**Protein profiles across a panel of human childhood acute lymphoblastic leukaemia cell lines [1-116 of 9096]**

Human cell lines derived from childhood acute lymphoblastic leukaemia were grown in culture and their whole-cell proteomes were compared. The panel spans B-cell precursor, more mature B and T lineages with various driver fusions, such as ETV6-RUNX1, KMT2A rearrangements and MEF2D-HNRNPUL1. It also includes two Epstein–Barr virus-transformed B-cell lines, CCRF-SB and COG-LL-356h, which are not leukaemic blasts. Most lines were grown in RPMI with fetal bovine serum, and a few were grown in other media.

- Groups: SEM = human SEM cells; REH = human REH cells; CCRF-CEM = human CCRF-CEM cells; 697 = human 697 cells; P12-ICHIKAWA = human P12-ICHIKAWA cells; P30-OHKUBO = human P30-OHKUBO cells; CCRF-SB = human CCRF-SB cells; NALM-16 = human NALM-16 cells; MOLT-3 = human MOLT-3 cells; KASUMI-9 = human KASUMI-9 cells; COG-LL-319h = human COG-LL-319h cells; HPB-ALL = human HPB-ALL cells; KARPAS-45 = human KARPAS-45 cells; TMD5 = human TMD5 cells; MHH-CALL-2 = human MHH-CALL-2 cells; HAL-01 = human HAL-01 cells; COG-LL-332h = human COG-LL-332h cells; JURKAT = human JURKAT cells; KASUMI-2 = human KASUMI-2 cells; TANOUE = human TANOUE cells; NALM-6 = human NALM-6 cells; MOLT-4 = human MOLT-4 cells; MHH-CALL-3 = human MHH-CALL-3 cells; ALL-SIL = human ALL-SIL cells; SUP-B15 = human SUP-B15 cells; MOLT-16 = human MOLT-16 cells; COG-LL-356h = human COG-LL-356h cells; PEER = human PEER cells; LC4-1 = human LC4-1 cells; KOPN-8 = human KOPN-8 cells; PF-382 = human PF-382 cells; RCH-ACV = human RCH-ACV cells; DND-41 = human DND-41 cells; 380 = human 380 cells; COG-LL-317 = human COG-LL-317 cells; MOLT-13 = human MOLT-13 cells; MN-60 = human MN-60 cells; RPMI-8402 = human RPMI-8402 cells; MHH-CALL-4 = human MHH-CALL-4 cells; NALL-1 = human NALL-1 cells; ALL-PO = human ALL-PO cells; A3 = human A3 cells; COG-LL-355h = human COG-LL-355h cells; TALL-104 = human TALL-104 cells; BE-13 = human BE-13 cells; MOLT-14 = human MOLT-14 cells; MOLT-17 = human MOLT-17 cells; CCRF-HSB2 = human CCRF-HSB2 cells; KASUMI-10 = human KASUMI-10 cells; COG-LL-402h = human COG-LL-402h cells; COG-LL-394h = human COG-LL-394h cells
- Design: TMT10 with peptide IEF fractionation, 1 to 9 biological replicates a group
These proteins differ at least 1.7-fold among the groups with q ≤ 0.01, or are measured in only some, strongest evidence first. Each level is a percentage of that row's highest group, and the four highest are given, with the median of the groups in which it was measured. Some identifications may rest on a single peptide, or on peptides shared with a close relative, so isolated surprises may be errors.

CCDC50 (Coiled-coil domain-containing protein 50) [Q8IVM0]: CCRF-SB (100), COG-LL-356h (59), KASUMI-10 (42), 380 (41), median of 51 (21); FCGRT (IgG receptor FcRn large subunit p51) [P55899]: COG-LL-355h (100), KARPAS-45 (33), TMD5 (29), KOPN-8 (21), median of 51 (7); SERPINB8 (Serpin B8) [P50452]: JURKAT (100), KASUMI-10 (93), TMD5 (68), NALL-1 (62), median of 51 (18); CNN2 (Calponin-2) [Q99439]: TALL-104 (100), CCRF-HSB2 (69), KOPN-8 (67), CCRF-SB (65), median of 51 (30); HDGFL3 (Hepatoma-derived growth factor-related protein 3) [Q9Y3E1]: TALL-104 (100), COG-LL-402h (80), KASUMI-9 (80), MHH-CALL-2 (71), median of 51 (38); ERAP2 (Endoplasmic reticulum aminopeptidase 2) [Q6P179]: TALL-104 (100), P12-ICHIKAWA (55), MOLT-4 (54), COG-LL-394h (52), median of 51 (25); HNRNPLL (Heterogeneous nuclear ribonucleoprotein L-like) [Q8WVV9]: KARPAS-45 (100), MOLT-13 (97), BE-13 (89), DND-41 (80), median of 51 (39); NIBAN3 (niban apoptosis regulator 3) [ENSP00000469225.1]: MHH-CALL-4 (100), 380 (62), KASUMI-10 (60), MHH-CALL-2 (58), median of 51 (13); HSPB1 (Heat shock protein beta-1) [P04792]: SUP-B15 (100), TMD5 (56), NALM-16 (55), NALL-1 (48), median of 51 (11); RAB3D (Ras-related protein Rab-3D) [O95716]: RPMI-8402 (100), DND-41 (45), BE-13 (45), COG-LL-355h (43), median of 51 (16); UNC93B1 (Protein unc-93 homolog B1) [Q9H1C4]: COG-LL-394h (100), KASUMI-10 (75), MHH-CALL-4 (70), MHH-CALL-2 (64), median of 51 (30); RIN3 (Ras and Rab interactor 3) [Q8TB24]: TALL-104 (100), BE-13 (50), CCRF-SB (47), PEER (44), median of 51 (12); ZNF608 (Zinc finger protein 608) [Q9ULD9]: REH (100), NALL-1 (78), RCH-ACV (77), MHH-CALL-3 (70), median of 51 (15); HLA-DRA (HLA class II histocompatibility antigen, DR alpha chain) [P01903]: COG-LL-355h (100), COG-LL-356h (81), CCRF-SB (77), TMD5 (56), median of 51 (14); DUSP6 (Dual specificity protein phosphatase 6) [Q16828]: ALL-SIL (100), CCRF-HSB2 (94), DND-41 (73), MHH-CALL-4 (67), median of 51 (16); CD200 (CD200 molecule) [ENSP00000475860.1]: NALL-1 (100), COG-LL-394h (82), MHH-CALL-2 (79), COG-LL-355h (70), median of 51 (9); MME (Neprilysin) [P08473]: MHH-CALL-4 (100), COG-LL-355h (84), NALM-6 (60), NALL-1 (60), median of 51 (12); PIR (Pirin) [O00625]: BE-13 (100), PEER (95), CCRF-CEM (85), KASUMI-2 (82), median of 51 (12); TSPAN7 (Tetraspanin-7) [P41732]: COG-LL-317 (100), CCRF-CEM (59), MOLT-4 (56), COG-LL-332h (56), median of 51 (6); PTPRC (Receptor-type tyrosine-protein phosphatase C) [P08575]: TALL-104 (100), COG-LL-317 (77), CCRF-CEM (62), MOLT-13 (60), median of 51 (24); NHERF1 (Na(+)/H(+) exchange regulatory cofactor NHE-RF1) [O14745]: MOLT-13 (100), ALL-SIL (59), PEER (56), CCRF-HSB2 (52), median of 51 (25); HACD4 (Very-long-chain (3R)-3-hydroxyacyl-CoA dehydratase 4) [Q5VWC8]: COG-LL-355h (100), KASUMI-10 (88), SUP-B15 (70), TALL-104 (69), median of 51 (22).
PON2 (paraoxonase 2) [ENSP00000488378.1]: MOLT-16 (100), PEER (89), BE-13 (71), SEM (61), median of 51 (19); IGFBP7 (Insulin-like growth factor-binding protein 7) [Q16270]: KASUMI-10 (100), SUP-B15 (83), 697 (68), LC4-1 (57), median of 51 (13); FYB1 (FYN-binding protein 1) [O15117]: COG-LL-317 (100), TALL-104 (49), HPB-ALL (49), JURKAT (49), median of 51 (7); VARS2 (valyl-tRNA synthetase 2, mitochondrial) [ENSP00000373032.3]: BE-13 (100), PEER (67), CCRF-SB (54), COG-LL-356h (44), median of 51 (7); TCL1A (T-cell leukemia/lymphoma protein 1A) [P56279]: 380 (100), KASUMI-10 (76), COG-LL-402h (74), TMD5 (70), median of 51 (10); DDX3Y (ATP-dependent RNA helicase DDX3Y) [O15523]: COG-LL-402h (100), SUP-B15 (98), COG-LL-355h (93), HPB-ALL (90), median of 51 (20); NCF1 (Neutrophil cytosol factor 1) [P14598]: CCRF-SB (100), COG-LL-356h (96), 380 (83), MHH-CALL-4 (42), median of 51 (12); TRIO (Triple functional domain protein) [O75962]: KOPN-8 (100), 697 (99), COG-LL-402h (98), COG-LL-355h (95), median of 51 (45); LPCAT2 (Lysophosphatidylcholine acyltransferase 2) [Q7L5N7]: COG-LL-355h (100), KASUMI-10 (68), P30-OHKUBO (49), MOLT-16 (48), median of 51 (10); GCHFR (GTP cyclohydrolase 1 feedback regulatory protein) [P30047]: MHH-CALL-4 (100), MHH-CALL-2 (94), MN-60 (51), NALL-1 (42), median of 51 (24); LYN (Tyrosine-protein kinase Lyn) [P07948]: MN-60 (100), KASUMI-10 (96), 380 (83), KOPN-8 (78), median of 51 (33); VPS37B (Vacuolar protein sorting-associated protein 37B) [Q9H9H4]: TALL-104 (100), TMD5 (81), KARPAS-45 (77), JURKAT (75), median of 51 (35); CAPG (Macrophage-capping protein) [P40121]: TALL-104 (100), CCRF-HSB2 (62), COG-LL-355h (51), COG-LL-317 (49), median of 51 (17); PRKCD (Protein kinase C delta type) [Q05655]: COG-LL-356h (100), CCRF-SB (95), KASUMI-10 (52), TALL-104 (51), median of 51 (26); BTG3 (Protein BTG3) [Q14201]: JURKAT (100), KOPN-8 (78), 697 (77), MHH-CALL-2 (74), median of 51 (39); TNFRSF13C (Tumor necrosis factor receptor superfamily member 13C) [Q96RJ3]: COG-LL-356h (100), MHH-CALL-4 (84), MN-60 (73), KOPN-8 (60), median of 51 (12); GALM (Galactose mutarotase) [Q96C23]: MOLT-16 (100), PEER (90), BE-13 (80), COG-LL-355h (74), median of 51 (41); FAM107B (Protein FAM107B) [Q9H098]: NALL-1 (100), MHH-CALL-2 (84), COG-LL-402h (78), P30-OHKUBO (76), median of 51 (30); VAV2 (Guanine nucleotide exchange factor VAV2) [P52735]: TMD5 (100), COG-LL-356h (82), CCRF-SB (80), KASUMI-10 (73), median of 51 (28); SCARB1 (scavenger receptor class B member 1) [ENSP00000442862.1]: COG-LL-356h (100), CCRF-SB (99), 697 (66), SUP-B15 (61), median of 51 (22); ATP1B1 (Sodium/potassium-transporting ATPase subunit beta-1) [P05026]: TALL-104 (100), CCRF-SB (79), COG-LL-356h (67), CCRF-HSB2 (32), median of 51 (9); PPP3CA (Protein phosphatase 3 catalytic subunit alpha) [Q08209]: COG-LL-394h (100), COG-LL-355h (98), KASUMI-10 (96), KOPN-8 (90), median of 51 (20).
PDLIM5 (PDZ and LIM domain protein 5) [Q96HC4]: BE-13 (100), CCRF-SB (62), MOLT-16 (54), TALL-104 (54), median of 51 (26); S100A11 (Protein S100-A11) [P31949]: TALL-104 (100), DND-41 (58), HPB-ALL (52), MOLT-16 (42), median of 51 (8); ZFHX3 (Zinc finger homeobox protein 3) [Q15911]: MHH-CALL-4 (100), KASUMI-10 (97), COG-LL-394h (89), SUP-B15 (65), median of 51 (23); VAMP5 (Vesicle-associated membrane protein 5) [O95183]: COG-LL-355h (100), TMD5 (94), NALM-16 (82), RCH-ACV (75), median of 51 (40); CARD16 (caspase recruitment domain family member 16) [ENSP00000364856.3]: TALL-104 (100), COG-LL-394h (58), DND-41 (57), SUP-B15 (53), median of 51 (23); DAB2 (Disabled homolog 2) [P98082]: KARPAS-45 (100), COG-LL-394h (92), COG-LL-317 (88), RPMI-8402 (82), median of 51 (18); CBR3 (Carbonyl reductase [NADPH] 3) [O75828]: COG-LL-394h (100), CCRF-HSB2 (82), MHH-CALL-2 (80), NALM-16 (80), median of 51 (24); HPSE (Heparanase) [Q9Y251]: TALL-104 (100), COG-LL-394h (81), NALM-16 (67), KOPN-8 (52), median of 51 (10); CD247 (T-cell surface glycoprotein CD3 zeta chain) [P20963]: COG-LL-317 (100), TALL-104 (71), HPB-ALL (65), MOLT-16 (39), median of 51 (6); MCAM (Cell surface glycoprotein MUC18) [P43121]: NALM-6 (100), RCH-ACV (81), SUP-B15 (68), ALL-PO (63), median of 51 (11); ACAA2 (3-ketoacyl-CoA thiolase, mitochondrial) [P42765]: TALL-104 (100), KASUMI-10 (45), MHH-CALL-2 (45), NALM-16 (42), median of 51 (27); STAP1 (Signal-transducing adaptor protein 1) [Q9ULZ2]: NALM-6 (100), MN-60 (74), 380 (59), TALL-104 (54), median of 51 (9); CD2 (T-cell surface antigen CD2) [P06729]: COG-LL-317 (100), HPB-ALL (85), JURKAT (84), MOLT-3 (71), median of 51 (6); LGALS1 (Galectin-1) [P09382]: TALL-104 (100), CCRF-CEM (53), CCRF-SB (41), CCRF-HSB2 (38), median of 51 (8); IGF2BP3 (Insulin-like growth factor 2 mRNA-binding protein 3) [O00425]: TANOUE (100), MN-60 (88), PEER (71), SEM (68), median of 51 (37); SWAP70 (Switch-associated protein 70) [Q9UH65]: MN-60 (100), COG-LL-356h (79), CCRF-SB (65), 380 (65), median of 51 (28); SLAMF1 (Signaling lymphocytic activation molecule) [Q13291]: COG-LL-356h (100), CCRF-SB (73), TALL-104 (66), 697 (41), median of 51 (8); FERMT2 (Fermitin family homolog 2) [Q96AC1]: NALM-16 (100), DND-41 (86), CCRF-HSB2 (81), HAL-01 (76), median of 51 (21); CALHM2 (Calcium homeostasis modulator protein 2) [Q9HA72]: TALL-104 (100), COG-LL-355h (35), TMD5 (34), COG-LL-356h (32), median of 51 (18); RELB (Transcription factor RelB) [Q01201]: HPB-ALL (100), TALL-104 (54), COG-LL-356h (51), MN-60 (46), median of 51 (11); CPNE2 (Copine-2) [Q96FN4]: COG-LL-355h (100), MHH-CALL-4 (71), NALM-16 (62), KOPN-8 (62), median of 51 (21); GUCY1A1 (Guanylate cyclase soluble subunit alpha-1) [Q02108]: KASUMI-10 (100), RPMI-8402 (88), KOPN-8 (34), MOLT-4 (30), median of 51 (11).
CTSS (Cathepsin S) [P25774]: COG-LL-394h (100), TMD5 (84), MN-60 (83), TALL-104 (78), median of 51 (32); SPATA13 (Spermatogenesis-associated protein 13) [Q96N96]: TALL-104 (100), COG-LL-317 (51), CCRF-SB (44), P12-ICHIKAWA (40), median of 51 (20); PIK3AP1 (Phosphoinositide 3-kinase adapter protein 1) [Q6ZUJ8]: COG-LL-394h (100), KASUMI-10 (90), MHH-CALL-4 (90), 380 (83), median of 51 (24); IFIH1 (Interferon-induced helicase C domain-containing protein 1) [Q9BYX4]: COG-LL-356h (100), CCRF-SB (57), HAL-01 (31), MN-60 (30), median of 51 (14); SNX25 (sorting nexin 25) [ENSP00000498676.1]: COG-LL-356h (100), CCRF-SB (78), 380 (52), KOPN-8 (49), median of 51 (25); SKAP1 (Src kinase-associated phosphoprotein 1) [Q86WV1]: TALL-104 (100), COG-LL-317 (98), P12-ICHIKAWA (81), MOLT-17 (73), median of 51 (9); ADD2 (Beta-adducin) [P35612]: P30-OHKUBO (100), KASUMI-9 (95), LC4-1 (90), RCH-ACV (74), median of 51 (17); INPP5D (Phosphatidylinositol 3,4,5-trisphosphate 5-phosphatase 1) [Q92835]: TALL-104 (100), COG-LL-394h (95), NALL-1 (91), COG-LL-355h (89), median of 51 (37); ZEB2 (Zinc finger E-box-binding homeobox 2) [O60315]: ALL-PO (100), RCH-ACV (96), KASUMI-10 (93), COG-LL-402h (79), median of 51 (32); GUCY1B1 (Guanylate cyclase soluble subunit beta-1) [Q02153]: RPMI-8402 (100), KASUMI-10 (89), KOPN-8 (47), DND-41 (47), median of 51 (15); APOBR (apolipoprotein B receptor) [ENSP00000416094.1]: TALL-104 (100), MOLT-16 (55), KOPN-8 (40), KASUMI-10 (34), median of 51 (12); BASP1 (Brain acid soluble protein 1) [P80723]: COG-LL-402h (100), COG-LL-356h (79), KASUMI-10 (69), CCRF-SB (65), median of 51 (6); BLK (Tyrosine-protein kinase Blk) [P51451]: COG-LL-402h (100), RCH-ACV (76), MHH-CALL-3 (60), COG-LL-319h (53), median of 51 (17); PLXND1 (Plexin-D1) [Q9Y4D7]: SUP-B15 (100), DND-41 (89), ALL-PO (79), NALL-1 (77), median of 51 (22); TES (Testin) [Q9UGI8]: PEER (100), TALL-104 (80), BE-13 (59), MOLT-16 (53), median of 51 (10); CASP4 (Caspase-4) [P49662]: DND-41 (100), TALL-104 (78), SUP-B15 (66), ALL-PO (66), median of 51 (39); SQOR (Sulfide:quinone oxidoreductase, mitochondrial) [Q9Y6N5]: TALL-104 (100), COG-LL-394h (82), CCRF-SB (69), COG-LL-356h (62), median of 51 (20); ACBD7 (Acyl-CoA-binding domain-containing protein 7) [Q8N6N7]: RPMI-8402 (100), MOLT-14 (85), LC4-1 (77), NALM-16 (66), median of 51 (38); GATA3 (Trans-acting T-cell-specific transcription factor GATA-3) [P23771]: MOLT-14 (100), ALL-SIL (81), KARPAS-45 (78), MOLT-17 (76), median of 51 (15); MBOAT2 (Membrane-bound glycerophospholipid O-acyltransferase 2) [Q6ZWT7]: ALL-SIL (100), COG-LL-332h (62), CCRF-HSB2 (46), NALL-1 (40), median of 51 (22); ARL4C (ADP-ribosylation factor-like protein 4C) [P56559]: PEER (100), BE-13 (73), CCRF-CEM (58), ALL-SIL (50), median of 51 (9); LIME1 (Lck-interacting transmembrane adapter 1) [Q9H400]: CCRF-CEM (100), CCRF-HSB2 (81), COG-LL-317 (76), MOLT-3 (64), median of 51 (18).
TRPV2 (Transient receptor potential cation channel subfamily V member 2) [Q9Y5S1]: TALL-104 (100), CCRF-SB (67), PEER (66), COG-LL-356h (45), median of 51 (15); PRKCE (Protein kinase C epsilon type) [Q02156]: KASUMI-9 (100), P30-OHKUBO (90), COG-LL-402h (86), COG-LL-394h (84), median of 51 (38); CYP51A1 (Lanosterol 14-alpha demethylase) [Q16850]: P30-OHKUBO (100), KASUMI-9 (87), SEM (85), COG-LL-356h (82), median of 51 (36); NDFIP2 (Nedd4 family interacting protein 2) [ENSP00000419776.2]: TALL-104 (100), DND-41 (44), COG-LL-317 (44), ALL-SIL (33), median of 47 (7); AMPD3 (AMP deaminase 3) [Q01432]: BE-13 (100), PEER (79), COG-LL-355h (40), MOLT-13 (38), median of 51 (13); ADCY7 (Adenylate cyclase type 7) [P51828]: TALL-104 (100), KASUMI-10 (53), COG-LL-317 (44), ALL-SIL (39), median of 51 (20); CGAS (Cyclic GMP-AMP synthase) [Q8N884]: HPB-ALL (100), KASUMI-10 (72), SEM (66), NALL-1 (65), median of 51 (35); GPHN (Gephyrin) [Q9NQX3]: COG-LL-356h (100), CCRF-SB (80), NALM-6 (71), SEM (60), median of 51 (35); ARHGAP25 (Rho GTPase-activating protein 25) [P42331]: COG-LL-394h (100), COG-LL-355h (100), TALL-104 (60), KASUMI-10 (57), median of 51 (25); TP53 (Cellular tumor antigen p53) [P04637]: ALL-PO (100), P12-ICHIKAWA (71), MOLT-17 (62), SEM (46), median of 51 (11); CBR1 (Carbonyl reductase [NADPH] 1) [P16152]: NALM-16 (100), COG-LL-355h (96), COG-LL-394h (79), MHH-CALL-3 (76), median of 51 (22); ANXA6 (Annexin A6) [P08133]: TALL-104 (100), CCRF-SB (94), COG-LL-356h (78), CCRF-HSB2 (62), median of 51 (31); TMIGD2 (Transmembrane and immunoglobulin domain-containing protein 2) [Q96BF3]: COG-LL-317 (100), TALL-104 (57), MOLT-13 (55), P12-ICHIKAWA (51), median of 51 (7); MYO1C (Unconventional myosin-Ic) [O00159]: COG-LL-356h (100), CCRF-SB (81), KOPN-8 (50), TANOUE (43), median of 51 (17); CYP4V2 (Cytochrome P450 4V2) [Q6ZWL3]: COG-LL-317 (100), CCRF-HSB2 (97), TALL-104 (85), COG-LL-332h (64), median of 51 (19); GGACT (Gamma-glutamylaminecyclotransferase) [Q9BVM4]: TALL-104 (100), HPB-ALL (96), TMD5 (70), COG-LL-356h (68), median of 51 (22); MSRA (Mitochondrial peptide methionine sulfoxide reductase) [Q9UJ68]: COG-LL-355h (100), TMD5 (96), COG-LL-319h (96), MHH-CALL-3 (92), median of 51 (30); RFLNB (Refilin-B) [Q8N5W9]: TALL-104 (100), CCRF-HSB2 (71), KASUMI-10 (68), CCRF-CEM (55), median of 51 (16); SAMSN1 (SAM domain-containing protein SAMSN-1) [Q9NSI8]: PEER (100), COG-LL-394h (97), CCRF-HSB2 (80), BE-13 (68), median of 51 (15); RORB (Nuclear receptor ROR-beta) [Q92753]: RCH-ACV (100), 697 (95), COG-LL-317 (87), MHH-CALL-3 (86), median of 51 (13); ENAH (Protein enabled homolog) [Q8N8S7]: ALL-PO (100), 697 (93), KASUMI-2 (59), HAL-01 (52), median of 51 (28); ABL1 (Tyrosine-protein kinase ABL1) [P00519]: COG-LL-332h (100), ALL-SIL (34), TMD5 (33), TALL-104 (32), median of 51 (11).
NIPSNAP3B (Protein NipSnap homolog 3B) [Q9BS92]: KASUMI-10 (100), COG-LL-402h (60), LC4-1 (46), COG-LL-319h (43), median of 51 (10); MCTP2 (Multiple C2 and transmembrane domain-containing protein 2) [Q6DN12]: TALL-104 (100), NALM-6 (67), KASUMI-2 (50), COG-LL-355h (42), median of 51 (20); CENPV (Centromere protein V) [Q7Z7K6]: COG-LL-317 (100), MOLT-3 (100), KARPAS-45 (97), HPB-ALL (92), median of 51 (35); CRMP1 (Dihydropyrimidinase-related protein 1) [Q14194]: COG-LL-355h (100), REH (79), COG-LL-319h (78), RCH-ACV (67), median of 51 (12); PTK2 (Focal adhesion kinase 1) [Q05397]: 697 (100), KOPN-8 (92), SUP-B15 (91), RCH-ACV (84), median of 51 (23); RASA2 (Ras GTPase-activating protein 2) [Q15283]: TALL-104 (100), DND-41 (55), CCRF-HSB2 (50), P12-ICHIKAWA (49), median of 51 (31).

Many of the most variable proteins follow cell lineage and differentiation state. The pan-leukocyte phosphatase PTPRC (CD45) is highest in the T-ALL line TALL-104, and the B-precursor marker MME (CD10) is highest in MHH-CALL-4. The phagocyte oxidase subunit NCF1 is highest in the EBV-transformed line CCRF-SB. The Y-linked helicase DDX3Y reflects the donor's sex rather than leukaemia biology. Replicates are repeat cultures of the same cell line, and those of SEM include technical repeats, so they measure culture and method variation rather than variation between patients. Some lines are derivative or sister lines of others, so they do not all come from different patients.